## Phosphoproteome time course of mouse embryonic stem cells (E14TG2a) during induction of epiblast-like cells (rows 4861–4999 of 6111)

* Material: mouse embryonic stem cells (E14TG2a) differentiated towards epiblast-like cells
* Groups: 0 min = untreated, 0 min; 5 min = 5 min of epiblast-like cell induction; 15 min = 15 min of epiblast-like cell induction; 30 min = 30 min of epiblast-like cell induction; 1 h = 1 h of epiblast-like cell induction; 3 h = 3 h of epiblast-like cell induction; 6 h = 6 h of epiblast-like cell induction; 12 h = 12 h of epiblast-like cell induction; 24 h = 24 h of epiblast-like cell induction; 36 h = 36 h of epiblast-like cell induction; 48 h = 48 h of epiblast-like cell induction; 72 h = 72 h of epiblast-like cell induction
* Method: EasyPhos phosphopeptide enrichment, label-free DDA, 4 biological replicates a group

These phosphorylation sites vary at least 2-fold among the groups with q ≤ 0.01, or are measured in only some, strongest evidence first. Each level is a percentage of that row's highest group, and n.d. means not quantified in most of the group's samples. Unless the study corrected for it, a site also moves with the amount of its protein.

Gene	Site	Accession	Protein name	0 min	5 min	15 min	30 min	1 h	3 h	6 h	12 h	24 h	36 h	48 h	72 h
Shfl	S249	Q8CAK3	Shiftless antiviral inhibitor of ribosomal frameshifting protein homolog	10	n.d.	n.d.	64	43	100	55	49	37	23	n.d.	66
Zdhhc5	S684	Q8VDZ4	Palmitoyltransferase ZDHHC5	77	n.d.	88	n.d.	71	n.d.	91	73	100	85	59	35
Cdca3	S197 and/or S207	Q99M54	Cell division cycle-associated protein 3	77	79	100	32	68	73	86	59	93	60	41	57
Atf2	S72	P16951	Cyclic AMP-dependent transcription factor ATF-2	n.d.	100	73	33	n.d.	n.d.	n.d.	n.d.	n.d.	n.d.	n.d.	45
Arhgap35	S1176	Q91YM2	Rho GTPase-activating protein 35	46	93	100	n.d.	n.d.	84	44	34	37	75	33	41
Slco4c1	S26	Q8BGD4	Solute carrier organic anion transporter family member 4C1	28	100	66	28	18	37	23	19	17	n.d.	n.d.	n.d.
Bora	S231	Q8BS90	Protein aurora borealis	45	37	37	50	36	27	37	54	100	96	35	n.d.
Igf2r	S2401	Q07113	Cation-independent mannose-6-phosphate receptor	83	100	65	83	80	68	63	49	36	32	37	40
Fam117b	S188	Q3U3E2	Protein FAM117B	26	50	32	n.d.	n.d.	42	57	74	100	100	59	n.d.
Srbd1	S174	Q497V5	S1 RNA-binding domain-containing protein 1	41	40	32	58	54	67	64	70	100	97	87	43
Tle4	S295	Q62441	Transducin-like enhancer protein 4	n.d.	n.d.	n.d.	40	50	47	55	67	100	96	99	67
Pex10	S259	B1AUE5	Peroxisome biogenesis factor 10	24	100	75	88	68	n.d.	n.d.	n.d.	19	26	7	n.d.
Nup98	S673	Q6PFD9	Nuclear pore complex protein Nup98-Nup96	34	40	62	80	100	64	56	39	61	53	41	55
Pcif1	S30	P59114	mRNA (2'-O-methyladenosine-N(6)-)-methyltransferase	60	64	79	72	81	100	79	86	41	44	27	49
Ywhaz	S207	P63101	14-3-3 protein zeta/delta	97	88	72	76	81	80	69	54	42	35	79	100
Hdgfl2	S454	Q3UMU9	Hepatoma-derived growth factor-related protein 2	56	100	97	60	50	37	40	41	61	95	56	63
Bora	S223	Q8BS90	Protein aurora borealis	36	39	38	58	57	47	34	58	100	100	41	n.d.
Rtn4	S748	Q99P72	Reticulon-4	100	55	65	58	40	64	50	40	29	n.d.	n.d.	30
Apc	S2449	Q61315	Adenomatous polyposis coli protein	100	85	88	79	68	86	81	69	57	n.d.	43	62
Ccnl1	S380	Q52KE7	Cyclin-L1	59	85	72	77	81	91	96	100	74	68	60	41
Ncoa6	S1552	Q9JL19	Nuclear receptor coactivator 6	76	91	100	n.d.	80	n.d.	82	68	67	40	28	36
Usp24	S1372	B1AY13	Ubiquitin carboxyl-terminal hydrolase 24	n.d.	100	68	94	47	37	n.d.	n.d.	n.d.	33	37	43
Chaf1b	S447	Q9D0N7	Chromatin assembly factor 1 subunit B	96	51	47	42	47	31	36	46	57	77	100	84
Jpt2	S97	Q6PGH2	Jupiter microtubule associated homolog 2	32	31	36	27	26	32	66	40	82	100	48	42
Rptor	S721	Q8K4Q0	Regulatory-associated protein of mTOR	27	100	82	49	39	n.d.	n.d.	n.d.	n.d.	37	n.d.	n.d.
Pphln1-ps1	S78	Q9CZ70	Periphilin-1 C-terminal domain-containing protein	9	n.d.	22	23	45	70	63	86	100	92	37	n.d.
Palm3	S139	A2TJV2	Paralemmin-3	n.d.	28	32	74	44	65	55	100	85	59	74	72
Stmn1	S4	P54227	Stathmin	83	38	35	37	41	52	44	40	85	100	96	78
Dapk1	S329	Q80YE7	Death-associated protein kinase 1	n.d.	n.d.	n.d.	n.d.	n.d.	n.d.	n.d.	n.d.	30	100	67	44
Blm	S460	O88700	RecQ-like DNA helicase BLM	51	100	89	69	39	30	40	30	39	50	38	36
Prr12	S859	E9PYL2	Proline-rich protein 12	78	89	100	72	59	57	62	50	61	49	40	63
Knop1	S51	Q9Z2Q2	Lysine-rich nucleolar protein 1	34	52	48	55	41	28	32	47	50	72	100	62
Mdc1	T1056	Q5PSV9	Mediator of DNA damage checkpoint protein 1	75	58	75	58	46	62	69	31	36	36	63	100
Kdm2b	T422	Q6P1G2	Lysine-specific demethylase 2B	n.d.	n.d.	n.d.	n.d.	12	n.d.	n.d.	n.d.	76	61	100	75
Sp4	T772	Q62445	Transcription factor Sp4	n.d.	41	43	n.d.	n.d.	31	28	32	27	n.d.	55	100
Nadk	S46	P58058	NAD kinase	32	92	100	58	40	30	32	29	31	63	38	41
Nup133	S27	Q8R0G9	Nuclear pore complex protein Nup133	48	65	71	28	57	60	77	50	77	100	70	63
Git2	S459 and/or S463	Q9JLQ2	ARF GTPase-activating protein GIT2	n.d.	n.d.	n.d.	100	53	62	65	66	27	n.d.	n.d.	n.d.
Nudc	T108	O35685	Nuclear migration protein nudC	61	69	78	100	62	45	45	39	37	38	51	68
Pdxdc1	S718	Q99K01	Pyridoxal-dependent decarboxylase domain-containing protein 1	98	97	76	100	86	98	94	84	72	53	40	39
Tp53bp1	S579	P70399	TP53-binding protein 1	n.d.	n.d.	34	54	n.d.	32	26	42	n.d.	48	100	50
Herc2	S1578 and/or S1589	Q4U2R1	E3 ubiquitin-protein ligase HERC2	42	71	78	100	96	50	41	41	n.d.	60	49	45
Cenpf	T144	E9Q3P4	Centromere protein F	29	50	38	28	33	55	56	n.d.	70	100	38	48
Edc4	S492	Q3UJB9	Enhancer of mRNA-decapping protein 4	80	66	100	41	20	n.d.	n.d.	18	14	12	n.d.	n.d.
Cdca7l	S309 and/or S312	Q922M5	Cell division cycle-associated 7-like protein	n.d.	100	93	72	n.d.	n.d.	n.d.	n.d.	42	68	36	n.d.
Shroom2	S285	A2ALU4	Protein Shroom2	46	33	35	36	33	52	54	44	44	42	55	100
Prrc2c	T2634	Q3TLH4	Protein PRRC2C	78	56	54	33	54	74	86	90	100	87	58	36
Znf462	S681	B1AWL2	Zinc finger protein 462	n.d.	n.d.	35	54	n.d.	n.d.	36	67	89	86	96	100
Map1b	S2267	P14873	Microtubule-associated protein 1B	n.d.	45	35	30	n.d.	29	42	40	68	64	100	98
Cert1	S379	Q9EQG9	Ceramide transfer protein	n.d.	n.d.	n.d.	n.d.	32	41	56	86	53	98	100	89
Yeats2	T512	Q3TUF7	YEATS domain-containing protein 2	60	53	49	38	48	50	71	55	77	100	70	87
Chd1	S1098	P40201	Chromodomain-helicase-DNA-binding protein 1	n.d.	n.d.	n.d.	n.d.	n.d.	n.d.	48	n.d.	n.d.	32	90	100
Lrba	S1219	Q9ESE1	Lipopolysaccharide-responsive and beige-like anchor protein	100	84	66	75	71	78	72	57	57	42	41	58
Cep152	S47 and/or S48	A2AUM9	Centrosomal protein of 152 kDa	n.d.	33	51	65	n.d.	63	59	100	75	83	70	47
Spag5	S14	Q7TME2	Sperm-associated antigen 5	100	83	65	26	77	77	78	63	97	95	60	64
Rpl9	T130	P51410	Large ribosomal subunit protein uL6	n.d.	n.d.	29	n.d.	n.d.	n.d.	n.d.	n.d.	n.d.	n.d.	79	100
Smarcad1	S124	Q04692	SWI/SNF-related matrix-associated actin-dependent regulator of chromatin subfamily A containing DEAD/H box 1	50	38	48	54	67	62	62	64	69	64	100	83
Srrm2	S1343	Q8BTI8	Serine/arginine repetitive matrix protein 2	73	84	95	86	100	84	61	49	45	42	59	62
Kat7	S137	Q5SVQ0	Histone acetyltransferase KAT7	100	23	n.d.	n.d.	n.d.	35	27	46	43	30	64	36
Sin3b	S670	Q62141	Paired amphipathic helix protein Sin3b	28	58	71	83	80	100	82	87	54	60	67	78
Lrfn1	S713	Q2WF71	Leucine-rich repeat and fibronectin type III domain-containing protein 1	60	100	70	91	53	28	28	36	42	56	54	54
Sipa1l2	S163	Q80TE4	Signal-induced proliferation-associated 1-like protein 2	100	82	64	51	59	69	62	66	50	51	50	37
Mdm4	S179	O35618	Protein Mdm4	100	97	96	90	84	59	50	80	73	46	39	n.d.
Numa1	S1774	E9Q7G0	Nuclear mitotic apparatus protein 1	40	47	58	29	50	77	100	86	75	79	54	77
Slc2a3	S471	P32037	Solute carrier family 2, facilitated glucose transporter member 3	n.d.	53	100	54	60	50	18	14	24	n.d.	n.d.	n.d.
Trpm7	S1498	Q923J1	Transient receptor potential cation channel subfamily M member 7	n.d.	42	46	75	100	27	31	24	22	34	57	78
Specc1l	S869 and/or S871	Q2KN98	Cytospin-A	n.d.	29	n.d.	n.d.	29	n.d.	52	60	62	100	67	n.d.
Dennd2b	S512	Q924W7	DENN domain-containing protein 2B	77	39	29	64	48	60	76	100	81	94	27	n.d.
Ptpn12	S673	P35831	Tyrosine-protein phosphatase non-receptor type 12	47	46	46	59	77	85	100	91	94	28	36	83
Hcfc1	S666	Q61191	Host cell factor 1	100	94	94	86	63	38	51	45	39	47	40	35
Ptpn12	S407	P35831	Tyrosine-protein phosphatase non-receptor type 12	n.d.	36	42	n.d.	n.d.	n.d.	65	80	73	100	55	59
Arl13b	S328	Q640N2	ADP-ribosylation factor-like protein 13B	100	87	96	77	80	89	93	98	78	53	45	59
Cit	S1966	P49025	Citron Rho-interacting kinase	88	55	45	39	55	60	70	66	75	59	60	100
Ap3d1	S825	O54774	AP-3 complex subunit delta-1	78	68	88	75	59	68	94	71	95	81	100	28
Edc4	T489	Q3UJB9	Enhancer of mRNA-decapping protein 4	100	88	59	51	27	n.d.	n.d.	22	n.d.	n.d.	n.d.	n.d.
Rtkn	S220	Q8C6B2	Rhotekin	100	94	86	92	73	63	50	59	47	40	43	n.d.
Incenp	S861	Q9WU62	Inner centromere protein	57	29	44	47	31	68	91	87	100	75	76	54
Hells	S171	Q60848	Lymphocyte-specific helicase	n.d.	n.d.	25	n.d.	n.d.	25	n.d.	n.d.	88	100	n.d.	n.d.
Sash1	S723	P59808	SAM and SH3 domain-containing protein 1	n.d.	n.d.	n.d.	n.d.	n.d.	30	59	84	85	100	74	81
Atxn2	S860	O70305	Ataxin-2	73	54	48	39	57	33	43	54	88	100	73	53
Cdca7l	S195	Q922M5	Cell division cycle-associated 7-like protein	n.d.	n.d.	n.d.	n.d.	n.d.	n.d.	n.d.	n.d.	n.d.	28	99	100
Nup153	S135	E9Q3G8	Nuclear pore complex protein Nup153	28	24	n.d.	n.d.	23	n.d.	100	28	61	64	n.d.	n.d.
Psmd2	S361	Q8VDM4	26S proteasome non-ATPase regulatory subunit 2	43	46	41	42	48	43	53	48	44	67	78	100
Dmxl2	S1141 and/or S1144	Q8BPN8	DmX-like protein 2	80	100	59	48	33	29	28	28	48	n.d.	39	38
Hltf	S21	Q6PCN7	Helicase-like transcription factor	44	44	33	45	45	41	67	100	93	93	79	59
Msl1	S207	Q6PDM1	Male-specific lethal 1 homolog	100	74	76	62	65	62	77	66	35	40	37	85
Ranbp9	S408	P69566	Ran-binding protein 9	38	34	38	45	49	60	71	87	100	98	86	97
Rai14	S399	Q9EP71	Ankycorbin	100	24	n.d.	n.d.	22	n.d.	n.d.	n.d.	59	27	n.d.	n.d.
Ehmt1	S81	Q5DW34	Histone-lysine N-methyltransferase EHMT1	33	62	57	50	64	67	66	61	90	91	100	95
Smg1	S32	Q8BKX6	Serine/threonine-protein kinase SMG1	n.d.	100	68	46	36	n.d.	n.d.	n.d.	n.d.	n.d.	n.d.	n.d.
Lemd2	S507	Q6DVA0	LEM domain-containing protein 2	92	65	92	99	100	92	91	72	45	36	29	57
Fbxo42	S373	Q6PDJ6	F-box only protein 42	n.d.	100	95	50	47	n.d.	n.d.	n.d.	n.d.	n.d.	n.d.	n.d.
Srpk1	S450	O70551	SRSF protein kinase 1	48	58	50	60	62	51	51	56	60	79	100	77
Bptf	S2462	A2A654	Bromodomain PHD finger transcription factor	83	63	62	53	47	49	60	64	68	82	99	100
Fam117a	S326	Q7TNF9	Protein FAM117A	100	84	67	67	82	68	46	66	64	44	43	32
Nab1	S405	Q61122	NGFI-A-binding protein 1	n.d.	n.d.	n.d.	n.d.	n.d.	48	100	65	31	n.d.	n.d.	n.d.
Chd4	S1342	Q6PDQ2	Chromodomain-helicase-DNA-binding protein 4	n.d.	34	45	54	54	31	30	37	44	39	100	63
Tmem154	S113	Q8C4Q9	Transmembrane protein 154	n.d.	n.d.	n.d.	n.d.	n.d.	n.d.	n.d.	n.d.	n.d.	29	47	100
Ankrd17	S2055	Q99NH0	Ankyrin repeat domain-containing protein 17	38	70	58	63	42	39	36	55	76	73	100	92
Xpc	S875	P51612	DNA repair protein complementing XP-C cells homolog	80	56	78	82	95	99	79	74	49	31	46	100
Mtor	S2454	Q9JLN9	Serine/threonine-protein kinase mTOR	n.d.	n.d.	n.d.	n.d.	60	41	52	64	79	100	58	21
Pcyt1a	S350	P49586	Choline-phosphate cytidylyltransferase A	64	36	45	83	74	77	80	84	88	100	77	46
Pcm1	T1847	Q9R0L6	Pericentriolar material 1 protein	48	51	49	58	66	52	64	64	97	100	97	71
Nav1	S145	Q8CH77	Neuron navigator 1	100	83	71	76	82	84	71	65	44	28	36	30
Thrap3	S802	Q569Z6	Thyroid hormone receptor-associated protein 3	42	28	40	56	81	78	100	83	82	66	86	65
Zfhx3	S2233	Q61329	Zinc finger homeobox protein 3	n.d.	n.d.	n.d.	n.d.	n.d.	n.d.	n.d.	n.d.	n.d.	n.d.	28	100
Prp4k	S573	Q61136	Serine/threonine-protein kinase PRP4 homolog	n.d.	19	n.d.	n.d.	41	36	31	34	32	100	40	n.d.
Esyt2	S663	Q3TZZ7	Extended synaptotagmin-2	54	35	35	50	50	86	88	100	50	71	97	79
Tpd52l2	S12	Q9CYZ2	Tumor protein D54	61	50	51	81	36	31	45	69	84	100	75	34
Maf1	S60	Q9D0U6	Repressor of RNA polymerase III transcription MAF1 homolog	n.d.	n.d.	n.d.	28	38	37	51	47	68	100	34	n.d.
Bptf	S1133	A2A654	Bromodomain PHD finger transcription factor	51	59	63	56	47	40	47	51	76	89	100	97
Shroom2	S1043	A2ALU4	Protein Shroom2	46	42	37	41	35	33	48	51	44	48	62	100
Zzef1	S1535	Q5SSH7	Zinc finger ZZ-type and EF-hand domain-containing protein 1	41	100	57	41	n.d.	n.d.	n.d.	n.d.	n.d.	n.d.	n.d.	n.d.
Znf608	S1429	Q56A10	Zinc finger protein 608	n.d.	n.d.	n.d.	n.d.	n.d.	n.d.	n.d.	n.d.	n.d.	33	43	100
Nectin3	S465	Q9JLB9	Nectin-3	63	52	38	n.d.	64	100	76	92	95	87	53	34
Ep400	S927	Q8CHI8	E1A-binding protein p400	45	70	66	49	37	32	45	38	51	48	100	83
Lmo7	S205	E9PYF4	LIM domain only 7	n.d.	n.d.	n.d.	n.d.	n.d.	65	49	100	58	38	n.d.	n.d.
Rundc1	S538	Q0VDN7	RUN domain-containing protein 1	77	55	65	75	70	86	100	74	53	64	41	30
Pimreg	S189	Q8BFY7	Protein PIMREG	n.d.	67	n.d.	n.d.	n.d.	n.d.	30	88	49	48	67	100
Kmt2d	S2371	Q6PDK2	Histone-lysine N-methyltransferase 2D	n.d.	53	n.d.	36	n.d.	45	59	49	72	87	100	95
Wdr20	S432	Q9D5R2	WD repeat-containing protein 20	93	100	91	71	73	55	44	63	49	51	53	49
Nup214	S1997	Q80U93	Nuclear pore complex protein Nup214	98	66	62	33	81	92	100	n.d.	97	92	77	80
Psd3	S1000 and/or S1009	Q2PFD7	PH and SEC7 domain-containing protein 3	n.d.	n.d.	n.d.	n.d.	n.d.	n.d.	n.d.	60	100	77	60	29
Sf3b2	S292	Q3UJB0	Splicing factor 3B subunit 2	42	43	43	80	60	63	62	100	70	94	36	37
Nup107	T46	Q8BH74	Nuclear pore complex protein Nup107	45	29	28	35	46	63	100	n.d.	75	82	56	72
Mier3	S52	Q3UHF3	Mesoderm induction early response protein 3	82	66	69	99	100	79	82	67	62	53	42	46
Smg6	S869	P61406	Telomerase-binding protein EST1A	45	31	42	69	77	62	57	82	74	79	91	100
Atf7ip	S427	Q7TT18	Activating transcription factor 7-interacting protein 1	40	34	46	61	44	44	40	65	63	87	100	65
Cdkl5	S681	Q3UTQ8	Cyclin-dependent kinase-like 5	n.d.	83	100	n.d.	29	n.d.	28	n.d.	n.d.	n.d.	n.d.	n.d.
Bod1l	S482	E9Q6J5	Biorientation of chromosomes in cell division protein 1-like 1	66	59	42	59	60	74	75	74	65	100	96	92
Sin3b	S667	Q62141	Paired amphipathic helix protein Sin3b	28	58	71	83	84	100	82	87	54	60	67	78
Epb41l2	T669	O70318	Band 4.1-like protein 2	n.d.	n.d.	n.d.	n.d.	n.d.	29	63	100	74	64	n.d.	n.d.
Kiaa1328	S536	Q6NZK5	Protein hinderin	39	72	77	72	100	53	40	n.d.	n.d.	n.d.	n.d.	40
Brwd1	S2141	Q921C3	Bromodomain and WD repeat-containing protein 1	100	63	76	n.d.	33	42	39	n.d.	32	38	n.d.	n.d.
Dclre1a	S527	Q9JIC3	DNA cross-link repair 1A protein	72	72	70	64	87	45	43	53	56	83	89	100
Trim28	S784	Q62318	Transcription intermediary factor 1-beta	n.d.	n.d.	n.d.	n.d.	n.d.	n.d.	29	30	34	33	100	48
Trim30c	S196	D3YVI9	Tripartite motif-containing 30C	58	n.d.	59	100	72	64	38	43	45	n.d.	n.d.	37
Rrp1b	S363	Q91YK2	Ribosomal RNA processing protein 1 homolog B	39	62	72	56	47	48	82	29	65	96	100	97
Anks1a	S903	P59672	Ankyrin repeat and SAM domain-containing protein 1A	96	100	97	50	69	75	66	64	68	69	52	46